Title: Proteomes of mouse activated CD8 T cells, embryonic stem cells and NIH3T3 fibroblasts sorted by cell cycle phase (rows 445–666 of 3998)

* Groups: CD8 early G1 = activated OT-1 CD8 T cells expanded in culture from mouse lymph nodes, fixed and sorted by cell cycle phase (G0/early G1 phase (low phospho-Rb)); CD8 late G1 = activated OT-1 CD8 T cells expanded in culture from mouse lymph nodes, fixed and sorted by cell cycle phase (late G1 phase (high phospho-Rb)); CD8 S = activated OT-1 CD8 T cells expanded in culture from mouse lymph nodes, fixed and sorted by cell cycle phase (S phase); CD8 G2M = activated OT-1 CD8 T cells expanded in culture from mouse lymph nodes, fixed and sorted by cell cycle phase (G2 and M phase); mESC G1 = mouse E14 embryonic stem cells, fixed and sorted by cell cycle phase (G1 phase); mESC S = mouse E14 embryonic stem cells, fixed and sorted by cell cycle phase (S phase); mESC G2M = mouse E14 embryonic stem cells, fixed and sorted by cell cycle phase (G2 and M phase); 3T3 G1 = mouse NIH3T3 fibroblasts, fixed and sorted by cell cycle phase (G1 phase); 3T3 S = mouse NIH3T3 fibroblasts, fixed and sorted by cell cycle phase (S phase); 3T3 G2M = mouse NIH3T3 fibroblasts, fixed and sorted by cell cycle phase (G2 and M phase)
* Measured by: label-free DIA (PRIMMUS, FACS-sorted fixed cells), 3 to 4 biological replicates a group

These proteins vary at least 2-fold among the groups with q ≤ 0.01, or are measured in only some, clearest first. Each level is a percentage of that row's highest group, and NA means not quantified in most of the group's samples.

symbol,description,CD8 early G1,CD8 late G1,CD8 S,CD8 G2M,mESC G1,mESC S,mESC G2M,3T3 G1,3T3 S,3T3 G2M
Tm9sf1,Transmembrane 9 superfamily member 1,98,97,100,100,12,15,14,67,67,68
Aip,AH receptor-interacting protein,90,93,95,100,24,27,29,72,70,77
Kif23,Kinesin-like protein KIF23,15,26,67,100,71,83,94,20,18,50
Uaca,Uveal autoantigen with coiled-coil domains and ankyrin repeats,8,5,12,10,45,41,40,89,100,84
Map2k6,Dual specificity mitogen-activated protein kinase kinase 6,14,NA,NA,11,77,91,80,92,100,88
Pecr,Peroxisomal trans-2-enoyl-CoA reductase,16,13,20,13,100,92,99,50,48,48
Fhod1,FH1/FH2 domain-containing protein 1,52,51,50,49,17,21,19,98,97,100
Git2,ARF GTPase-activating protein GIT2,100,92,91,93,17,15,17,30,29,29
Commd3,COMM domain-containing protein 3,100,92,91,87,17,15,17,44,43,42
Trim28,Transcription intermediary factor 1-beta,17,17,16,16,98,97,100,16,15,16
Cenpv,Centromere protein V,65,59,54,54,100,89,77,16,15,15
Dpysl3,Dihydropyrimidinase-related protein 3,NA,NA,NA,NA,11,10,12,89,100,95
Add3,Gamma-adducin,100,90,84,81,26,30,23,27,24,24
Rab3d,Ras-related protein Rab-3D,93,94,97,100,NA,NA,11,22,25,18
Retreg3,Reticulophagy regulator 3,100,91,95,90,51,61,57,15,11,NA
Asap1,"Arf-GAP with SH3 domain, ANK repeat and PH domain-containing protein 1",17,19,18,20,23,25,30,94,100,96
Mxra7,Matrix-remodeling-associated protein 7,NA,NA,NA,NA,14,13,12,100,98,97
Slc27a1,Long-chain fatty acid transport protein 1,16,11,NA,NA,100,96,94,44,52,53
Rdh11,Retinol dehydrogenase 11,100,100,96,100,21,24,26,55,57,67
Stk10,Serine/threonine-protein kinase 10,98,100,99,99,12,7,10,26,30,27
Ndufb8,"NADH dehydrogenase [ubiquinone] 1 beta subcomplex subunit 8, mitochondrial",100,88,83,85,85,82,74,22,25,21
Stxbp5,Syntaxin-binding protein 5,100,91,95,96,4,4,NA,40,26,39
Flna,Filamin-A,49,49,46,46,23,24,25,97,100,94
Slc1a5,Neutral amino acid transporter B(0),93,100,95,94,18,20,20,33,36,37
Rab8b,Ras-related protein Rab-8B,100,99,95,97,24,8,8,12,14,13
Padi2,Protein-arginine deiminase type-2,100,76,71,67,6,12,11,NA,NA,NA
Arhgdib,Rho GDP-dissociation inhibitor 2,100,90,84,81,2,2,2,49,48,48
Diaph3,Protein diaphanous homolog 3,18,34,53,61,25,27,35,39,69,100
Actr3,Actin-related protein 3,100,95,90,93,24,25,24,53,53,53
Rrn3,RNA polymerase I-specific transcription initiation factor RRN3,17,21,19,19,95,88,100,38,40,37
Dok1,Docking protein 1,87,85,83,84,14,17,13,98,99,100
Cdh1,Cadherin-1,12,10,10,13,100,91,97,NA,NA,NA
Akt1,RAC-alpha serine/threonine-protein kinase,77,73,72,68,14,17,18,100,83,87
Ska3,SKA complex subunit 3,NA,38,80,100,54,71,86,12,44,62
Bin2,Bridging integrator 2,100,93,89,91,10,10,10,NA,NA,NA
Tmem43,Transmembrane protein 43,66,52,53,51,17,23,23,95,94,100
Sirt2,NAD-dependent protein deacetylase sirtuin-2,100,90,87,88,18,38,43,61,67,65
Csrp1,Cysteine and glycine-rich protein 1,30,30,32,34,19,17,17,88,100,89
Adk,Adenosine kinase,27,28,29,29,21,22,22,96,93,100
Ttc3,E3 ubiquitin-protein ligase TTC3,17,12,18,14,37,49,51,90,100,86
Pcyox1,Prenylcysteine oxidase 1,28,24,24,23,35,34,38,100,89,92
Hgsnat,Heparan-alpha-glucosaminide N-acetyltransferase,100,100,98,94,NA,NA,14,83,81,80
Ugp2,UTP--glucose-1-phosphate uridylyltransferase,34,34,33,32,25,25,28,100,96,93
Bub1b,Mitotic checkpoint serine/threonine-protein kinase BUB1 beta,15,32,73,100,27,55,82,27,29,44
Snx4,Sorting nexin-4,12,11,10,NA,23,28,30,92,96,100
Trip10,Cdc42-interacting protein 4,28,27,27,28,94,99,89,92,100,91
H2-K1,"H-2 class I histocompatibility antigen, K-B alpha chain",100,98,88,92,NA,NA,NA,8,10,8
Ttyh3,Protein tweety homolog 3,31,27,27,29,NA,12,16,98,93,100
Lbr,Delta(14)-sterol reductase LBR,100,93,95,95,30,28,26,22,21,22
Dhrs7,Dehydrogenase/reductase SDR family member 7,100,84,85,80,13,NA,15,29,31,33
Armcx2,Armadillo repeat-containing X-linked protein 2,NA,NA,5,7,50,37,45,99,100,71
Rab12,Ras-related protein Rab-12,11,11,8,9,NA,13,NA,100,94,98
Rela,Transcription factor p65,100,93,89,89,29,28,30,82,76,74
Cemip2,Cell surface hyaluronidase,25,18,21,19,73,75,75,95,92,100
Me1,NADP-dependent malic enzyme,NA,NA,NA,NA,16,16,16,96,89,100
Psmb10,Proteasome subunit beta type-10,98,100,93,93,3,3,2,17,16,16
Zfp57,Zinc finger protein 57,NA,NA,NA,NA,94,91,100,7,8,9
Sirt1,NAD-dependent protein deacetylase sirtuin-1,25,29,29,28,100,96,93,14,17,16
Stat5a,Signal transducer and activator of transcription 5A,97,99,99,100,NA,NA,NA,25,21,19
Tjap1,Tight junction-associated protein 1,30,26,24,25,53,57,57,99,100,99
Oxr1,Oxidation resistance protein 1,25,27,22,19,39,39,39,90,100,95
RO60,RNA-binding protein Ro60,16,17,16,21,55,52,62,98,88,100
Gnas,Guanine nucleotide-binding protein G(s) subunit alpha isoforms XLas,100,97,93,98,17,20,18,94,89,97
Pgm1,Phosphoglucomutase-1,100,83,84,82,17,17,20,88,84,82
Pkn1,Serine/threonine-protein kinase N1,100,91,88,84,19,20,19,27,26,24
Emb,Embigin,100,98,95,95,30,30,26,24,23,18
Crmp1,Dihydropyrimidinase-related protein 1,24,24,22,22,20,19,18,82,99,100
Ppp1r18,Phostensin,82,84,87,86,30,30,28,96,100,95
Orc6,Origin recognition complex subunit 6,14,17,18,23,96,100,59,95,81,85
Sh3glb1,Endophilin-B1,57,62,60,60,23,23,26,95,94,100
Rif1,Telomere-associated protein RIF1,28,34,33,32,100,93,92,15,17,15
Dnajb4,DnaJ homolog subfamily B member 4,19,17,16,17,NA,NA,NA,99,100,98
Tubb6,Tubulin beta-6 chain,17,16,14,15,32,33,36,68,88,100
Bag2,BAG family molecular chaperone regulator 2,14,15,16,15,NA,NA,NA,83,100,85
Rbms1,"RNA-binding motif, single-stranded-interacting protein 1",78,78,70,78,19,18,15,87,100,96
Hells,Lymphocyte-specific helicase,29,45,43,40,95,100,96,21,28,24
Nsd3,Histone-lysine N-methyltransferase NSD3,97,96,100,99,NA,19,23,54,60,59
Znf106,Zinc finger protein 106,26,31,30,30,90,100,93,24,27,25
Brca1,Breast cancer type 1 susceptibility protein homolog,18,38,64,60,59,81,100,13,39,36
Lmf2,Lipase maturation factor 2,78,78,89,86,21,18,22,100,71,82
Ergic1,Endoplasmic reticulum-Golgi intermediate compartment protein 1,88,84,82,85,21,19,30,100,99,95
Mtmr14,"Phosphatidylinositol-3,5-bisphosphate 3-phosphatase MTMR14",18,19,16,13,77,80,100,69,63,65
Kbtbd11,Kelch repeat and BTB domain-containing protein 11,100,79,79,80,6,10,16,NA,NA,NA
Rab23,Ras-related protein Rab-23,16,18,19,15,60,60,57,100,98,98
Trafd1,TRAF-type zinc finger domain-containing protein 1,100,93,97,99,21,27,22,43,40,44
Ifi204,Interferon-activable protein 204,26,19,18,17,NA,NA,100,36,32,34
Tmem109,Voltage-gated monoatomic cation channel TMEM109,52,55,52,41,9,7,6,93,100,89
Colgalt1,Procollagen galactosyltransferase 1,25,24,24,24,46,49,50,97,98,100
Tradd,Tumor necrosis factor receptor type 1-associated DEATH domain protein,100,96,95,97,24,17,13,49,39,43
Spats2,Spermatogenesis-associated serine-rich protein 2,8,9,12,11,86,83,80,91,100,91
Dnajc21,DnaJ homolog subfamily C member 21,26,29,27,28,100,95,95,32,35,31
Npl,N-acetylneuraminate lyase,NA,NA,NA,NA,78,92,100,NA,5,4
Fosl2,Fos-related antigen 2,21,20,20,20,NA,NA,NA,100,98,90
Spdef,SAM pointed domain-containing Ets transcription factor,NA,98,100,NA,NA,NA,5,9,4,7
Col12a1,Collagen alpha-1(XII) chain,NA,9,NA,14,72,NA,37,100,93,90
Ssr4,Translocon-associated protein subunit delta,100,97,90,91,6,13,15,33,47,37
Cuedc2,CUE domain-containing protein 2,14,26,31,30,39,46,44,75,99,100
Rrbp1,Ribosome-binding protein 1,36,34,33,34,36,35,33,96,100,95
Cdca8,Borealin,44,59,80,100,75,68,82,16,23,45
Arhgef6,Rho guanine nucleotide exchange factor 6,100,90,91,92,20,19,12,32,35,25
Gga2,ADP-ribosylation factor-binding protein GGA2,16,20,24,20,90,87,100,29,27,28
Dag1,Dystroglycan 1,11,9,9,9,41,45,41,89,100,78
Dync1li2,Cytoplasmic dynein 1 light intermediate chain 2,42,44,44,42,31,29,27,100,89,97
Homer3,Homer protein homolog 3,9,NA,NA,NA,19,30,15,84,100,87
Hspa13,Heat shock 70 kDa protein 13,28,24,26,24,32,33,33,99,100,94
Ca13,Carbonic anhydrase 13,NA,NA,NA,NA,6,9,7,100,97,90
Ywhag,14-3-3 protein gamma,34,33,31,31,63,63,73,100,92,96
Pxdn,Peroxidasin homolog,NA,NA,NA,NA,9,NA,13,88,100,92
Cnnm2,Metal transporter CNNM2,100,93,NA,NA,34,37,34,10,14,9
Cdkn1b,Cyclin-dependent kinase inhibitor 1B,61,14,13,12,NA,34,6,100,69,64
Serpinb6,Serpin B6,39,36,33,31,21,20,22,98,97,100
Arpc2,Actin-related protein 2/3 complex subunit 2,100,91,87,90,23,22,23,48,45,49
Cdc42ep1,Cdc42 effector protein 1,NA,NA,NA,NA,10,8,8,92,100,95
Nf1,Neurofibromin,18,19,22,18,32,27,33,95,90,100
Ptpn9,Tyrosine-protein phosphatase non-receptor type 9,99,90,87,88,NA,NA,19,100,92,93
Tfrc,Transferrin receptor protein 1,88,100,100,99,34,35,35,16,18,18
Chst14,Carbohydrate sulfotransferase 14,NA,NA,NA,11,NA,NA,NA,100,89,97
Twf2,Twinfilin-2,100,96,92,87,83,93,94,28,29,25
Dna2,DNA replication ATP-dependent helicase/nuclease DNA2,28,47,50,44,94,89,100,27,24,20
Pcgf6,Polycomb group RING finger protein 6,48,36,32,31,88,90,100,21,14,22
Map7,Ensconsin,29,15,20,12,100,92,90,NA,NA,NA
Baiap2,BAR/IMD domain-containing adapter protein 2,33,35,37,35,31,33,30,100,100,97
Actbl2,Beta-actin-like protein 2,100,94,81,84,20,22,24,68,67,64
Itga6,Integrin alpha-6,22,23,24,23,97,100,82,54,59,58
Gfpt2,Glutamine--fructose-6-phosphate aminotransferase [isomerizing] 2,NA,NA,NA,NA,100,97,100,8,NA,NA
Txndc5,Thioredoxin domain-containing protein 5,10,11,11,11,11,12,12,86,100,85
Cers2,Ceramide synthase 2,89,87,86,100,14,15,20,77,79,87
Arl6ip5,PRA1 family protein 3,100,87,84,84,18,23,24,81,80,82
Glt8d1,Glycosyltransferase 8 domain-containing protein 1,NA,27,NA,33,15,18,24,88,90,100
Plekhf2,Pleckstrin homology domain-containing family F member 2,44,44,50,45,100,91,97,28,23,19
Ripk1,Receptor-interacting serine/threonine-protein kinase 1,100,96,92,93,28,28,30,69,72,71
Ankrd44,Serine/threonine-protein phosphatase 6 regulatory ankyrin repeat subunit B,100,88,87,90,NA,NA,15,7,NA,9
Lztfl1,Leucine zipper transcription factor-like protein 1,24,21,20,21,68,68,61,100,97,96
Cotl1,Coactosin-like protein,100,100,88,82,25,25,23,28,23,21
Efhd2,EF-hand domain-containing protein D2,96,100,96,88,10,10,9,32,30,25
Calu,Calumenin,6,6,6,6,8,8,8,96,100,74
Smurf1,E3 ubiquitin-protein ligase SMURF1,11,12,14,9,28,27,26,86,70,100
Cenpa,Histone H3-like centromeric protein A,92,94,97,100,47,45,50,24,21,31
Acadm,"Medium-chain specific acyl-CoA dehydrogenase, mitochondrial",25,20,21,21,95,100,98,49,39,41
Coro7,Coronin-7,100,81,80,80,16,17,17,27,26,20
Nxn,Nucleoredoxin,33,37,38,38,25,27,27,98,100,100
Osbpl5,Oxysterol-binding protein-related protein 5,100,81,81,81,NA,NA,NA,20,20,19
Dock8,Dedicator of cytokinesis protein 8,100,95,92,93,48,57,49,15,15,18
Adam9,Disintegrin and metalloproteinase domain-containing protein 9,16,17,15,18,13,NA,9,78,100,86
Actr2,Actin-related protein 2,100,93,87,89,25,24,24,50,49,50
Ngly1,Peptide-N(4)-(N-acetyl-beta-glucosaminyl)asparagine amidase,100,86,86,88,NA,NA,NA,24,24,24
Fth1,Ferritin heavy chain,16,30,22,22,36,32,27,100,93,91
Nfil3,Nuclear factor interleukin-3-regulated protein,20,18,19,20,NA,NA,100,16,18,18
Slk,STE20-like serine/threonine-protein kinase,58,58,55,55,33,33,29,95,100,90
Bckdha,"2-oxoisovalerate dehydrogenase subunit alpha, mitochondrial",21,NA,11,13,100,96,91,63,59,55
Prkci,Protein kinase C iota type,24,25,25,24,100,86,87,60,70,65
Mrtfa,Myocardin-related transcription factor A,28,29,29,28,20,19,22,94,97,100
Rrp1b,Ribosomal RNA processing protein 1 homolog B,63,65,63,62,100,97,89,27,31,25
Specc1,Cytospin-B,23,20,20,21,15,17,13,89,100,99
Epb41l3,Band 4.1-like protein 3,25,22,22,25,22,15,8,84,100,78
Ecpas,Proteasome adapter and scaffold protein ECM29,100,95,94,93,24,22,23,93,87,91
Ireb2,Iron-responsive element-binding protein 2,27,29,30,30,77,87,100,21,23,20
Numbl,Numb-like protein,26,22,21,21,45,33,40,100,95,86
Keap1,Kelch-like ECH-associated protein 1,94,92,94,100,29,32,31,48,44,48
Ptpn1,Tyrosine-protein phosphatase non-receptor type 1,100,93,91,91,22,22,21,31,33,32
Mprip,Myosin phosphatase Rho-interacting protein,24,20,22,21,24,30,30,99,99,100
Stx4,Syntaxin-4,100,94,90,90,31,31,29,62,57,58
Ptpn11,Tyrosine-protein phosphatase non-receptor type 11,52,51,47,51,28,29,30,93,100,95
Hmga2,High mobility group protein HMGI-C,NA,NA,NA,NA,4,3,3,100,95,78
Lrch3,DISP complex protein LRCH3,96,100,96,100,12,19,18,63,61,68
S100a11,Protein S100-A11,11,9,7,8,4,3,3,43,100,85
Ube2s,Ubiquitin-conjugating enzyme E2 S,13,31,39,51,79,80,100,22,33,50
Nup210,Nuclear pore membrane glycoprotein 210,100,92,89,89,20,19,23,NA,NA,NA
Erlin1,Erlin-1,24,25,24,24,40,40,41,93,100,94
Casp6,Caspase-6,23,20,21,17,19,12,18,95,87,100
Taok1,Serine/threonine-protein kinase TAO1,28,26,26,29,57,50,52,96,100,99
Magt1,Dolichyl-diphosphooligosaccharide--protein glycosyltransferase subunit MAGT1,94,95,93,100,23,28,29,54,47,49
Ttk,Dual specificity protein kinase TTK,17,31,52,66,98,90,100,30,35,53
Acot2,"Acyl-coenzyme A thioesterase 2, mitochondrial",35,26,27,27,25,35,27,100,81,81
Pald1,Paladin,NA,NA,NA,NA,94,95,100,16,16,16
Dock6,Dedicator of cytokinesis protein 6,NA,64,51,71,89,93,100,16,18,18
Kdm3a,Lysine-specific demethylase 3A,34,36,38,43,92,100,99,15,19,21
Rap1b,Ras-related protein Rap-1b,100,91,90,92,20,21,19,26,25,26
Camk4,Calcium/calmodulin-dependent protein kinase type IV,100,95,93,94,NA,NA,NA,23,18,23
Glrx,Glutaredoxin-1,100,78,79,74,13,14,12,35,32,32
Tulp3,Tubby-related protein 3,20,27,20,24,54,55,54,97,100,95
Lypla2,Acyl-protein thioesterase 2,100,91,89,95,25,24,25,23,23,24
Gm2a,Ganglioside GM2 activator,100,75,73,72,NA,NA,NA,NA,NA,15
Echdc1,Ethylmalonyl-CoA decarboxylase,52,48,51,47,21,27,25,100,94,100
Ehbp1l1,EH domain-binding protein 1-like protein 1,37,38,40,37,8,10,5,94,95,100
Pold2,DNA polymerase delta subunit 2,86,99,99,100,70,80,90,28,37,34
Cmah,Cytidine monophosphate-N-acetylneuraminic acid hydroxylase,10,8,9,9,NA,NA,NA,NA,100,NA
Lima1,LIM domain and actin-binding protein 1,50,47,32,43,22,23,18,97,99,100
Fkbp10,Peptidyl-prolyl cis-trans isomerase FKBP10,NA,NA,NA,NA,8,7,9,90,100,69
Cdca4,Cell division cycle-associated protein 4,NA,5,6,5,NA,NA,36,NA,100,NA
Akap13,A-kinase anchor protein 13,100,85,82,85,29,31,27,48,51,51
Cux1,Homeobox protein cut-like 1,46,45,44,45,24,26,22,95,100,98
Necap1,Adaptin ear-binding coat-associated protein 1,25,23,24,23,89,87,87,86,100,92
Usp3,Ubiquitin carboxyl-terminal hydrolase 3,98,100,98,99,18,20,18,29,28,28
Rab32,Ras-related protein Rab-32,23,20,20,22,NA,NA,NA,93,91,100
Lclat1,Lysocardiolipin acyltransferase 1,33,30,28,33,15,10,11,100,75,91
Impa2,Inositol monophosphatase 2,100,96,93,93,96,96,99,30,28,25
Vezt,Vezatin,38,34,36,36,NA,NA,13,76,100,81
Nr2f2,COUP transcription factor 2,NA,NA,NA,NA,7,NA,9,100,79,81
Wdr45b,WD repeat domain phosphoinositide-interacting protein 3,30,27,27,30,88,91,88,100,93,97
Casp8,Caspase-8,100,99,94,96,NA,NA,NA,30,31,30
Slc35f6,Solute carrier family 35 member F6,17,17,20,23,46,35,31,100,87,91
Ppcs,Phosphopantothenate--cysteine ligase,16,16,15,14,84,92,100,NA,NA,NA
Sirt5,"NAD-dependent protein deacylase sirtuin-5, mitochondrial",17,17,15,22,76,89,100,71,53,61
Rsu1,Ras suppressor protein 1,50,38,36,39,27,29,30,91,100,93
Luzp1,Leucine zipper protein 1,29,34,36,32,96,100,87,80,86,80
Zswim8,Zinc finger SWIM domain-containing protein 8,48,42,43,42,NA,25,22,98,100,95
Rbm47,RNA-binding protein 47,NA,NA,10,NA,86,89,100,30,40,33
Dlgap5,Disks large-associated protein 5,23,43,79,100,46,58,76,30,38,51
Rbl1,Retinoblastoma-like protein 1,75,89,100,100,25,22,20,37,37,41
Xaf1,XIAP-associated factor 1,100,87,74,83,15,20,19,30,26,28
Atp1b3,Sodium/potassium-transporting ATPase subunit beta-3,100,89,89,88,29,23,28,55,52,55
Dbn1,Drebrin,NA,NA,NA,NA,22,24,22,98,97,100
Arhgef12,Rho guanine nucleotide exchange factor 12,26,NA,22,NA,35,41,40,100,99,99
Phldb1,Pleckstrin homology-like domain family B member 1,25,22,17,9,31,39,29,99,100,99
Sgk3,Serine/threonine-protein kinase Sgk3,94,99,99,100,13,22,24,40,52,43
Pimreg,Protein PIMREG,NA,11,59,95,NA,25,39,NA,53,100
Aldh5a1,"Succinate-semialdehyde dehydrogenase, mitochondrial",NA,3,6,NA,100,93,86,NA,NA,NA
Fbxw8,F-box/WD repeat-containing protein 8,26,28,25,32,71,58,62,100,95,91
Nacc1,Nucleus accumbens-associated protein 1,19,22,22,21,90,100,90,19,16,18
Hpcal1,Hippocalcin-like protein 1,29,25,26,26,16,15,17,96,100,92
Col6a1,Collagen alpha-1(VI) chain,NA,NA,NA,NA,NA,NA,9,100,76,74